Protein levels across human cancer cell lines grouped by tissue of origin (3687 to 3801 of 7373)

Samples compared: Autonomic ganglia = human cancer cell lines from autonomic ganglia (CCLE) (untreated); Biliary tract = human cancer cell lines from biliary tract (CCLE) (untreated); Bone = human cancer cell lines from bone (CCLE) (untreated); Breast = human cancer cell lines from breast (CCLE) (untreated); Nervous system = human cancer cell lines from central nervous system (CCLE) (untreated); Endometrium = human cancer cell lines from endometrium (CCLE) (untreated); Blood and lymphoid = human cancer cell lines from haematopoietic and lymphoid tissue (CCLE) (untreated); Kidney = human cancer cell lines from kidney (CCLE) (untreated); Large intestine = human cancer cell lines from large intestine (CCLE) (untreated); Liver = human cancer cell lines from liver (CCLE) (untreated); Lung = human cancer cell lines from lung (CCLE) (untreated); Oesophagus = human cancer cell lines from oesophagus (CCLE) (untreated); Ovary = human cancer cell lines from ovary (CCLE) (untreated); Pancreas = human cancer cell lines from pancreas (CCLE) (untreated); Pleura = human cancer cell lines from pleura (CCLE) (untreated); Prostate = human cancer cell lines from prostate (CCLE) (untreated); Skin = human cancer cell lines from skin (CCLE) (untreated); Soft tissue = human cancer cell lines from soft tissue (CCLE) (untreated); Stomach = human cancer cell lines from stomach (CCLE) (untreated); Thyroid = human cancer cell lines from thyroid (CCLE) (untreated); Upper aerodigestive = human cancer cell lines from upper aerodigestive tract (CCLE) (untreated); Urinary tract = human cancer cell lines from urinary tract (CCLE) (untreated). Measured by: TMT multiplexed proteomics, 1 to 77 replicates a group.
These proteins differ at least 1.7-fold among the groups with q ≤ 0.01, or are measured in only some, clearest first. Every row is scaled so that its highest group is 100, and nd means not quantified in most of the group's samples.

gene,accession,description,Autonomic ganglia,Biliary tract,Bone,Breast,Nervous system,Endometrium,Blood and lymphoid,Kidney,Large intestine,Liver,Lung,Oesophagus,Ovary,Pancreas,Pleura,Prostate,Skin,Soft tissue,Stomach,Thyroid,Upper aerodigestive,Urinary tract
ALAS1,P13196,"5-aminolevulinate synthase, non-specific, mitochondrial",83,100,44,38,62,53,37,45,36,55,59,95,45,67,88,62,47,44,40,80,61,69
RSF1,Q96T23,Remodeling and spacing factor 1,50,100,76,55,53,81,48,34,46,50,55,64,66,67,44,60,41,60,45,40,50,60
EEF1AKMT1,Q8WVE0,EEF1A lysine methyltransferase 1,33,nd,24,35,32,41,50,64,40,27,nd,27,33,27,33,30,33,46,32,100,17,33
TBC1D22A,Q8WUA7,TBC1 domain family member 22A,39,66,57,65,59,45,84,100,67,70,51,53,57,69,63,35,71,48,63,71,62,55
OSGEPL1,Q9H4B0,"tRNA N6-adenosine threonylcarbamoyltransferase, mitochondrial",100,49,81,50,56,72,36,58,61,70,63,54,62,57,85,80,85,60,48,80,70,61
ARPC1A,Q92747,Actin-related protein 2/3 complex subunit 1A,46,38,100,72,72,79,45,63,67,77,65,73,77,57,56,78,51,98,59,93,68,64
HPGD,P15428,15-hydroxyprostaglandin dehydrogenase [NAD(+)],27,31,13,17,15,14,20,17,32,28,17,17,15,22,11,100,19,13,18,15,18,20
ATPAF1,Q5TC12,ATP synthase mitochondrial F1 complex assembly factor 1,83,43,91,60,61,100,41,63,64,75,70,95,99,70,66,89,69,65,46,48,94,52
TNFRSF1A,P19438,Tumor necrosis factor receptor superfamily member 1A,100,79,50,56,79,51,36,77,44,65,65,61,61,75,78,55,44,64,62,53,69,68
DUSP3,P51452,Dual specificity protein phosphatase 3,99,67,31,54,63,48,44,94,44,73,55,40,37,47,86,66,77,100,37,73,32,44
UCHL5,Q9Y5K5,Ubiquitin carboxyl-terminal hydrolase isozyme L5,100,45,68,55,48,61,89,60,53,48,58,58,59,51,36,52,63,53,50,44,49,50
ACOX1,Q15067,Peroxisomal acyl-coenzyme A oxidase 1,95,100,70,80,60,65,31,41,57,46,49,54,43,51,41,58,37,68,63,32,63,51
TDRD7,Q8NHU6,Tudor domain-containing protein 7,44,53,29,55,67,43,51,71,64,60,55,45,55,58,100,36,89,32,53,98,49,67
CLASP1,Q7Z460,CLIP-associating protein 1,49,100,54,48,68,57,61,73,48,57,55,49,49,50,57,39,66,58,45,59,43,47
SERPINB9,P50453,Serpin B9,21,27,20,24,21,19,49,39,37,86,41,23,36,100,20,20,24,24,18,39,25,16
FHIT,P49789,Bis(5'-adenosyl)-triphosphatase,49,74,34,58,27,52,100,51,55,43,55,29,64,60,33,82,75,58,27,22,16,24
RNPEP,Q9H4A4,Aminopeptidase B,52,100,26,73,47,56,73,92,87,55,58,43,45,60,65,55,61,56,89,61,43,51
TCEAL3,Q969E4,Transcription elongation factor A protein-like 3,43,8,25,51,71,52,20,23,13,18,30,9,29,41,48,69,40,24,10,100,18,53
ENY2,Q9NPA8,Transcription and mRNA export factor ENY2,100,42,86,67,53,83,97,56,61,73,73,64,67,67,45,75,61,69,58,48,65,64
SCRN3,Q0VDG4,Secernin-3,100,45,83,64,64,44,80,86,54,48,56,36,48,47,83,79,72,61,45,73,38,39
TDRD3,Q9H7E2,Tudor domain-containing protein 3,68,31,100,47,41,49,62,45,63,40,46,57,48,51,37,49,57,55,69,36,46,49
RB1,P06400,Retinoblastoma-associated protein,42,75,50,52,64,53,95,100,72,53,50,53,53,58,38,36,75,62,72,50,65,50
LPCAT4,Q643R3,Lysophospholipid acyltransferase LPCAT4,52,68,52,52,61,50,45,64,69,53,59,66,67,100,60,50,46,75,72,92,87,68
FLII,Q13045,Protein flightless-1 homolog,25,71,22,59,63,55,52,86,58,55,53,41,54,52,95,47,57,51,58,100,50,51
MAP1S,Q66K74,Microtubule-associated protein 1S,58,66,57,63,53,62,95,76,72,60,63,50,70,64,93,53,76,68,63,100,39,54
MAFG,O15525,Transcription factor MafG,78,41,58,49,64,56,100,57,60,60,79,73,52,70,52,98,60,56,62,39,80,75
OGFOD2,Q6N063,2-oxoglutarate and iron-dependent oxygenase domain-containing protein 2,52,84,45,65,40,50,97,nd,56,57,53,59,36,59,67,50,56,42,50,100,45,48
CDIP1,Q9H305,Cell death-inducing p53-target protein 1,nd,nd,21,nd,nd,nd,nd,nd,nd,nd,nd,nd,nd,nd,100,21,nd,nd,nd,6,nd,nd
B3GALT6,Q96L58,"Beta-1,3-galactosyltransferase 6",60,25,86,54,73,53,40,50,46,70,59,55,58,58,45,97,63,100,38,93,60,52
SLC6A6,P31641,Sodium- and chloride-dependent taurine transporter,16,100,38,24,60,25,17,60,31,39,33,30,23,25,nd,35,24,31,24,18,28,32
WAPL,Q7Z5K2,Wings apart-like protein homolog,70,100,73,64,60,80,88,69,72,73,72,83,77,79,60,59,62,67,79,42,82,82
PPFIBP2,Q8ND30,Liprin-beta-2,49,69,39,70,40,52,77,52,88,100,37,53,54,60,43,62,82,27,91,21,42,43
TMEM33,P57088,Transmembrane protein 33,63,52,51,51,80,56,43,65,63,63,70,59,73,71,100,39,81,64,54,78,72,57
YLPM1,P49750,YLP motif-containing protein 1,72,65,100,63,53,82,79,38,55,67,75,76,67,61,45,71,57,73,71,45,75,69
LYRM7,Q5U5X0,Complex III assembly factor LYRM7,100,49,44,29,20,40,47,31,32,33,37,46,39,35,21,44,33,32,35,14,31,26
EWSR1,Q01844,RNA-binding protein EWS,52,46,57,65,49,73,100,58,69,75,67,62,67,67,47,83,62,54,60,41,57,72
ZNF362,Q5T0B9,Zinc finger protein 362,100,28,98,50,33,51,43,25,29,43,36,48,48,30,17,54,46,54,32,29,38,50
WASF3,Q9UPY6,Actin-binding protein WASF3,70,nd,nd,nd,38,25,14,nd,nd,nd,nd,nd,nd,nd,nd,100,nd,30,8,26,26,nd
NACAD,O15069,NAC-alpha domain-containing protein 1,100,13,27,nd,39,13,11,nd,nd,nd,nd,nd,nd,nd,19,nd,nd,22,nd,25,nd,nd
CTCF,P49711,Transcriptional repressor CTCF,74,55,100,63,53,77,91,46,63,64,63,64,59,66,42,54,53,56,62,55,75,64
GOLGA7,Q7Z5G4,Golgin subfamily A member 7,73,61,84,80,91,71,48,84,75,87,73,89,92,83,84,76,69,79,81,90,100,90
PFKM,P08237,"ATP-dependent 6-phosphofructokinase, muscle type",61,48,77,52,69,38,84,83,80,49,62,49,64,53,100,66,99,81,79,60,49,46
ARHGEF12,Q9NZN5,Rho guanine nucleotide exchange factor 12,44,49,69,60,64,55,36,59,73,61,52,51,60,60,96,52,54,55,69,100,56,57
PGM2L1,Q6PCE3,"Glucose 1,6-bisphosphate synthase",11,100,20,23,44,23,17,24,28,23,26,22,22,31,36,14,21,34,17,63,19,20
NIPSNAP1,Q9BPW8,Protein NipSnap homolog 1,72,86,57,61,49,83,40,66,51,100,64,56,75,65,56,59,45,66,55,34,57,49
UBE2O,Q9C0C9,(E3-independent) E2 ubiquitin-conjugating enzyme,94,55,86,67,70,62,100,80,62,66,63,48,48,41,96,65,73,87,59,67,45,46
PREX1,Q8TCU6,"Phosphatidylinositol 3,4,5-trisphosphate-dependent Rac exchanger 1 protein",35,51,100,100,54,38,80,42,40,43,41,37,47,58,49,44,66,35,48,78,47,49
SAMD12,Q8N8I0,Sterile alpha motif domain-containing protein 12,nd,nd,13,nd,nd,nd,nd,nd,nd,nd,nd,nd,28,nd,100,nd,nd,nd,nd,41,nd,nd
CAPN1,P07384,Calpain-1 catalytic subunit,30,43,30,74,54,45,65,79,91,46,50,48,49,67,100,38,45,46,70,89,63,47
CNOT4,O95628,CCR4-NOT transcription complex subunit 4,77,34,55,64,60,58,100,62,65,49,62,51,54,53,50,61,69,57,57,53,47,48
GSPT1,P15170,Eukaryotic peptide chain release factor GTP-binding subunit ERF3A,81,39,63,64,55,55,100,64,57,54,60,46,47,44,85,61,63,62,61,61,40,49
CDKAL1,Q5VV42,Threonylcarbamoyladenosine tRNA methylthiotransferase,72,84,100,54,72,58,64,47,44,54,59,67,63,64,41,49,53,50,51,75,75,100
DLX6,P56179,Homeobox protein DLX-6,nd,nd,100,nd,nd,nd,nd,nd,nd,nd,nd,nd,nd,nd,21,nd,nd,32,nd,nd,nd,nd
PDK2,Q15119,"[Pyruvate dehydrogenase (acetyl-transferring)] kinase isozyme 2, mitochondrial",nd,100,33,38,37,52,22,41,35,39,39,32,41,34,30,44,30,64,35,40,29,34
AIDA,Q96BJ3,"Axin interactor, dorsalization-associated protein",98,62,79,59,79,67,46,97,57,70,60,60,63,61,56,100,61,66,54,62,41,55
XIRP1,Q702N8,Xin actin-binding repeat-containing protein 1,100,26,87,42,39,50,42,29,47,47,40,50,44,51,30,35,34,67,44,42,49,46
GSTT2,P0CG29,Glutathione S-transferase theta-2,61,8,nd,20,nd,7,11,19,25,15,15,13,14,nd,15,nd,34,19,12,100,12,22
ESS2,Q96DF8,Splicing factor ESS-2 homolog,66,48,80,68,56,88,100,60,75,82,72,89,70,76,52,84,82,70,74,36,75,87
ADCY9,O60503,Adenylate cyclase type 9,nd,nd,50,57,62,55,30,61,41,81,47,51,64,56,53,32,56,100,59,nd,63,55
SAMD4B,Q5PRF9,Protein Smaug homolog 2,59,78,57,59,80,59,41,70,51,62,59,57,63,64,86,41,59,71,63,100,47,55
EMC6,Q9BV81,ER membrane protein complex subunit 6,nd,100,27,43,42,38,26,38,39,40,40,38,49,39,45,41,38,36,41,45,55,41
FXR1,P51114,RNA-binding protein FXR1,100,96,78,63,82,62,46,70,43,58,61,73,66,62,83,52,71,76,47,79,68,56
BLOC1S1,P78537,Biogenesis of lysosome-related organelles complex 1 subunit 1,55,75,59,65,59,70,100,64,69,62,65,53,59,53,39,83,61,45,55,41,54,53
GOPC,Q9HD26,Golgi-associated PDZ and coiled-coil motif-containing protein,39,44,72,66,79,85,41,60,56,66,63,71,50,60,100,79,57,73,61,66,71,79
HMG20A,Q9NP66,High mobility group protein 20A,62,64,69,60,43,63,100,51,60,62,61,78,62,60,45,52,65,52,63,39,81,73
RBM7,Q9Y580,RNA-binding protein 7,65,45,60,54,53,79,100,64,69,66,70,78,71,77,62,66,50,62,70,39,78,90
ATG4C,Q96DT6,Cysteine protease ATG4C,57,100,87,57,71,65,99,57,70,60,67,49,59,57,61,36,75,67,54,62,56,70
UBA5,Q9GZZ9,Ubiquitin-like modifier-activating enzyme 5,71,39,89,63,57,53,100,66,70,62,61,56,48,58,62,64,73,52,74,86,48,54
SETD7,Q8WTS6,Histone-lysine N-methyltransferase SETD7,85,42,47,63,36,36,83,54,50,43,53,38,41,45,54,100,45,52,60,43,31,43
CA13,Q8N1Q1,Carbonic anhydrase 13,35,15,56,38,66,41,40,97,100,42,48,33,56,84,58,62,56,24,90,54,45,37
RNF115,Q9Y4L5,E3 ubiquitin-protein ligase RNF115,97,nd,68,nd,54,nd,100,nd,nd,nd,nd,61,53,nd,31,64,nd,47,nd,17,43,nd
UGGT2,Q9NYU1,UDP-glucose:glycoprotein glucosyltransferase 2,46,72,43,51,84,50,34,74,50,66,54,44,63,55,35,50,60,88,68,100,48,93
CENPB,P07199,Major centromere autoantigen B,42,66,67,52,71,46,37,42,49,60,51,61,44,49,51,42,59,42,53,100,56,70
MRPL44,Q9H9J2,Large ribosomal subunit protein mL44,81,99,77,72,74,84,50,62,82,82,75,71,78,78,84,87,73,83,71,100,78,66
IDH2,P48735,"Isocitrate dehydrogenase [NADP], mitochondrial",47,45,73,90,45,59,65,54,51,56,45,33,48,43,19,100,33,46,38,37,37,38
HAGHL,Q6PII5,Hydroxyacylglutathione hydrolase-like protein,66,60,24,56,50,41,81,40,56,nd,41,35,41,52,100,93,71,56,84,42,44,36
PNN,Q9H307,Pinin,79,74,100,73,55,89,88,51,72,59,70,95,70,71,54,83,59,64,61,40,85,76
APOBEC3G,Q9HC16,DNA dC->dU-editing enzyme APOBEC-3G,29,16,24,19,45,25,60,46,22,25,28,32,42,45,100,nd,53,36,22,23,69,38
UBA52,M0R2S1,Ubiquitin-ribosomal protein eL40 fusion protein,53,nd,41,46,35,37,100,52,53,44,48,37,46,44,43,38,53,51,57,36,68,48
SFXN5,Q8TD22,Sideroflexin-5,nd,nd,59,32,33,42,24,30,34,73,35,23,39,37,100,41,29,51,34,42,32,nd
TIMM23,O14925,Mitochondrial import inner membrane translocase subunit Tim23,100,90,76,62,65,78,46,56,63,85,72,67,71,64,57,59,67,90,46,54,66,64
LAMP2,P13473,Lysosome-associated membrane glycoprotein 2,54,74,64,72,100,52,57,67,48,62,58,57,52,58,52,77,79,35,63,70,95,58
POLR1F,Q3B726,DNA-directed RNA polymerase I subunit RPA43,100,81,87,56,51,78,71,45,65,60,67,84,68,64,43,78,82,68,71,29,60,58
HCFC1,P51610,Host cell factor 1,73,50,100,66,50,81,86,55,62,62,66,74,65,68,42,71,58,57,60,43,69,81
EIF5A,P63241,Eukaryotic translation initiation factor 5A-1,43,48,40,54,44,56,100,66,60,48,57,47,40,40,70,55,65,50,51,45,45,46
SGTB,Q96EQ0,Small glutamine-rich tetratricopeptide repeat-containing protein beta,57,35,51,31,43,54,63,41,30,56,42,30,33,33,100,36,61,46,34,55,29,25
SCAI,Q8N9R8,Protein SCAI,nd,nd,44,45,48,44,29,29,40,37,37,46,42,41,60,39,31,43,33,100,45,36
HLA-C,P10321,"HLA class I histocompatibility antigen, C alpha chain",28,30,50,60,100,23,44,69,45,30,41,43,38,82,43,22,44,28,52,48,77,96
KAT6B,Q8WYB5,Histone acetyltransferase KAT6B,70,55,93,74,63,60,100,51,71,66,66,71,68,76,39,58,59,59,63,47,64,73
FBRS,J3KNZ9,Fibrosin,94,79,73,66,50,52,100,58,60,54,64,82,56,70,43,72,63,61,68,44,72,76
ACD,Q96AP0,Adrenocortical dysplasia protein homolog,56,31,73,53,47,59,100,45,58,64,59,63,49,54,36,60,48,39,52,41,67,56
PPP1CB,P62140,Serine/threonine-protein phosphatase PP1-beta catalytic subunit,44,100,66,59,70,72,47,63,57,58,64,69,61,60,77,69,54,63,54,66,52,60
MAGEC1,O60732,Melanoma-associated antigen C1,46,19,16,15,20,13,13,18,13,15,21,12,15,15,nd,11,31,12,100,12,14,nd
PITHD1,Q9GZP4,PITH domain-containing protein 1,53,36,49,57,53,50,100,59,60,45,58,47,48,38,53,65,53,66,64,50,40,52
ERLIN1,O75477,Erlin-1,89,100,79,57,97,84,37,78,69,82,71,74,67,79,57,53,56,79,64,89,89,74
CAAP1,Q9H8G2,Caspase activity and apoptosis inhibitor 1,65,67,93,60,49,71,100,57,69,67,62,61,64,58,26,82,58,65,69,41,60,71
NUSAP1,Q9BXS6,Nucleolar and spindle-associated protein 1,64,42,100,60,49,58,88,43,67,41,61,68,71,53,30,57,50,55,51,26,48,67
RHBDD2,Q6NTF9,Rhomboid domain-containing protein 2,44,100,63,59,100,62,31,52,50,58,59,61,44,56,37,46,57,72,41,55,78,49
CEP350,Q5VT06,Centrosome-associated protein 350,72,58,88,74,63,71,100,65,72,71,67,78,70,68,46,61,71,61,63,57,57,64
STAU2,Q9NUL3,Double-stranded RNA-binding protein Staufen homolog 2,89,55,94,67,60,61,100,71,52,57,74,61,78,63,78,74,56,63,67,61,48,70
TKFC,Q3LXA3,Triokinase/FMN cyclase,45,49,59,75,51,62,94,68,100,67,73,51,60,65,86,96,52,50,86,72,48,39
GPR143,P51810,G-protein coupled receptor 143,nd,nd,nd,nd,nd,nd,nd,nd,nd,18,nd,nd,nd,nd,nd,nd,100,nd,nd,17,nd,nd
CAMKK2,Q96RR4,Calcium/calmodulin-dependent protein kinase kinase 2,88,nd,56,59,42,45,88,60,60,53,54,37,47,45,83,100,51,59,54,60,43,60
LIPE,Q05469,Hormone-sensitive lipase,39,nd,70,nd,67,59,100,30,64,34,nd,51,nd,56,45,nd,79,31,nd,61,nd,47
PLCD1,P51178,"1-phosphatidylinositol 4,5-bisphosphate phosphodiesterase delta-1",nd,22,29,41,52,39,19,25,37,43,34,31,30,35,80,40,33,40,35,100,31,31
SWSAP1,Q6NVH7,ATPase SWSAP1,29,40,nd,nd,nd,37,100,nd,nd,nd,nd,nd,nd,nd,33,nd,nd,47,nd,33,nd,nd
SETMAR,Q53H47,Histone-lysine N-methyltransferase SETMAR,45,nd,100,66,60,72,96,41,61,58,60,67,57,43,51,91,59,89,56,60,33,74
CCDC97,Q96F63,Coiled-coil domain-containing protein 97,54,100,91,50,43,68,69,34,47,54,51,62,50,48,28,52,40,52,49,35,41,36
KHNYN,O15037,Protein KHNYN,83,74,69,70,49,57,100,48,85,64,66,67,60,78,78,57,71,72,77,75,79,61
PIK3C3,Q8NEB9,Phosphatidylinositol 3-kinase catalytic subunit type 3,44,57,53,66,75,52,97,77,70,61,65,51,60,58,100,66,89,63,79,94,52,56
POLR2E,P19388,"DNA-directed RNA polymerases I, II, and III subunit RPABC1",81,99,100,60,60,90,53,50,61,67,70,92,75,72,63,76,67,75,64,52,72,66
ANKRD27,Q96NW4,Ankyrin repeat domain-containing protein 27,22,92,51,90,76,73,87,91,81,78,66,69,81,78,37,52,73,78,88,100,74,66
TIMM22,Q9Y584,Mitochondrial import inner membrane translocase subunit Tim22,65,57,100,60,58,77,49,36,59,77,68,71,72,60,62,85,67,59,55,59,77,59
MTHFD2,P13995,"Bifunctional methylenetetrahydrofolate dehydrogenase/cyclohydrolase, mitochondrial",60,41,100,51,35,78,84,50,54,45,75,75,72,65,63,63,52,56,62,51,56,60
UPF2,Q9HAU5,Regulator of nonsense transcripts 2,47,69,69,78,57,57,100,74,73,68,61,71,65,72,73,57,60,64,75,69,65,66